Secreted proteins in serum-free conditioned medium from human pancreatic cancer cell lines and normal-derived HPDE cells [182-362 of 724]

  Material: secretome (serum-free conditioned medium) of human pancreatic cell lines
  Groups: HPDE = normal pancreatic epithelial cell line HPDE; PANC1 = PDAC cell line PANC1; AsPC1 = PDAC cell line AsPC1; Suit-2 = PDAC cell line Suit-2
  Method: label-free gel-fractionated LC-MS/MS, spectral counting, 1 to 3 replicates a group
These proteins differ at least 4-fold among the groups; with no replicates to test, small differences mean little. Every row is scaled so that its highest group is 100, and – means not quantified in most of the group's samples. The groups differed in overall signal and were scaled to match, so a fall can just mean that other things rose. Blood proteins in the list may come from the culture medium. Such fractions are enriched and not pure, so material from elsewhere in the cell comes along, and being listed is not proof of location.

Gene,HPDE,PANC1,AsPC1,Suit-2
PGM1,100,62,18,79
SYNCRIP,25,40,11,100
FTH1,76,100,29,21
CARS1,28,100,37,17
EIF3A,75,100,4,77
BCAM,30,100,4,29
NT5E,–,100,7,20
VNN1,3,7,100,8
NPC2,23,39,100,27
ILF3,21,24,19,100
SLC3A2,47,100,23,86
PYGL,100,20,8,63
CANT1,21,34,100,27
DDR1,19,11,100,9
PFAS,49,21,19,100
GALNT7,5,100,16,92
ATP1A1/ATP1A3/ATP1A2/…,24,100,20,14
UCHL1,100,12,24,5
NRP1,15,85,100,65
ST14,10,–,100,–
ECM1,66,9,100,3
CAST,35,28,16,100
EHD1,15,100,–,41
EPHB2/EPHB1/EPHA6/…,40,100,16,12
SPARC,87,100,25,2
BSG,18,100,21,8
PFKP,13,84,100,87
SULF2,–,2,100,61
CP,95,100,85,5
AXL,18,100,68,54
MAP4,13,100,21,85
CNDP2,100,83,55,17
PROS1,–,13,21,100
SEMA3A,5,26,100,46
CTSS,3,–,100,20
SEZ6L2,11,100,65,4
HSPA9,100,8,–,46
GMPS,31,5,–,100
KARS1,59,5,9,100
COL5A2,–,100,18,2
SIL1,–,3,–,100
LMAN2,20,38,100,37
LNPEP,–,100,18,13
CTBS,11,100,64,47
YARS1,3,8,–,100
XRCC6,83,25,24,100
EEA1,100,20,5,33
PGM2,100,11,5,74
ALDH1A1,100,6,14,6
FSTL1,30,17,14,100
EIF4B,6,23,14,100
GOLM1,12,82,72,100
ADAM10,9,100,34,40
NASP,45,40,15,100
UGGT1/UGGT2,68,100,–,20
AKAP12,–,100,–,8
PSMD1,28,24,35,100
KIF5B/KIF5C/KIF5A,41,24,20,100
USP14,76,38,10,100
NRP2,12,3,100,84
PREP,100,18,15,93
CAB39,100,30,41,17
THBS3,–,100,21,–
SEMA7A,42,100,31,2
CFI,100,12,26,9
ERO1A,100,6,–,17
SFPQ,3,58,31,100
GSR,42,16,100,45
FBP1,–,–,100,9
AKR1C3/AKR1C4,13,–,100,60
MGAT5/CCDC126,3,12,100,37
ASAH1,3,–,100,6
VSTM2L,–,6,100,–
TNFRSF6B,3,–,100,41
SMPDL3A,3,–,100,32
LAP3,100,12,48,43
IGF2,8,13,27,100
YBX1/YBX2,64,56,5,100
ANXA8,100,3,11,2
ERAP2,27,10,–,100
EML4,5,22,33,100
DSP,27,100,11,–
ICAM1,17,100,–,–
GDF15,6,100,49,65
EPCAM,14,10,100,16
EFNB1,46,20,100,9
MANBA,24,36,100,70
MGAT4B,–,20,100,34
CHIA,–,52,100,18
STC2,38,79,11,100
COCH,11,–,–,100
NONO,–,10,6,100
HS3ST1,21,–,57,100
MTAP,90,3,47,100
MTHFD1,22,38,29,100
HMGB3,14,100,12,48
ECH1,14,100,18,–
PDLIM1,22,100,58,50
ITGAV,–,100,23,12
ALPG,–,14,100,–
PLAUR,4,–,100,–
SDC1,47,10,100,7
ASL,19,24,100,22
TGM2/TGM4,–,38,100,19
DSC2,4,3,100,2
COMP,–,38,100,12
ACO2,100,7,–,12
RAB2A,100,53,36,7
HUWE1/CARNS1,38,100,–,15
TXNL1,100,22,12,55
RARS1,50,40,18,100
PSMD3,53,11,–,100
CPE,100,–,–,23
TGOLN2,12,48,100,20
IL18,12,18,100,36
AGA,4,59,100,36
MAN1A1,–,4,100,51
FARSB,47,15,–,100
CHID1,4,96,88,100
ECE1,–,100,19,3
MYO1C,–,100,13,3
KCTD12/KCTD8,100,4,–,–
TRIM28,60,49,13,100
PRDX2,100,19,58,50
ACO1/PDE2A,100,19,32,71
ASNS,29,100,7,96
MINPP1,8,100,26,77
CAD,89,100,13,35
MAP1B,16,100,–,8
QSOX2,37,100,39,13
CTNNA1/CTNNA3,82,100,13,37
CD151,6,100,–,3
PTPRJ,21,100,13,19
EPHA4,–,–,7,100
G3BP1,29,39,20,100
DHX9,21,62,60,100
ACY1,21,16,100,27
PLCB3,29,12,100,3
F11R,17,51,100,–
VGF,4,35,100,14
RNASE4,8,51,100,22
CD59,21,100,41,25
JUP/CTNNB1,64,100,61,3
ROBO1/ROBO2,–,100,–,14
MCAM,13,100,–,–
SF3B3,71,100,20,50
RNF213,8,100,–,11
PPL/ABT1,4,100,–,–
CRABP2,77,100,14,8
MKI67,6,–,–,100
GCLC,34,16,20,100
IDE,29,32,20,100
FCGBP,8,4,–,100
CAPN2,100,45,7,8
CTSV,44,16,21,100
PRMT1/PRMT8,75,45,21,100
QDPR,100,21,–,32
AKR1B1,100,66,21,72
FAT4,4,100,–,6
DIP2B,4,100,14,–
AHNAK2,8,100,–,3
PTPRS,18,100,71,63
DKK3,57,100,7,81
LOXL4,–,4,100,32
PCSK5,–,–,100,18
EPDR1,9,17,100,23
GAA,18,59,100,41
PTGDS,–,46,100,3
PAICS,64,72,22,100
GART,98,55,22,100
GFPT1/GFPT2,13,38,14,100
CA2,100,4,29,30
PLXNA1,7,100,–,–
RRAS,–,100,15,30
GDA,23,4,74,100
RPS3A,55,31,7,100
SEPTIN9,9,87,–,100
EIF3L,55,48,7,100
VARS1,41,48,7,100
HNRNPL,9,31,–,100
AREG,100,–,31,19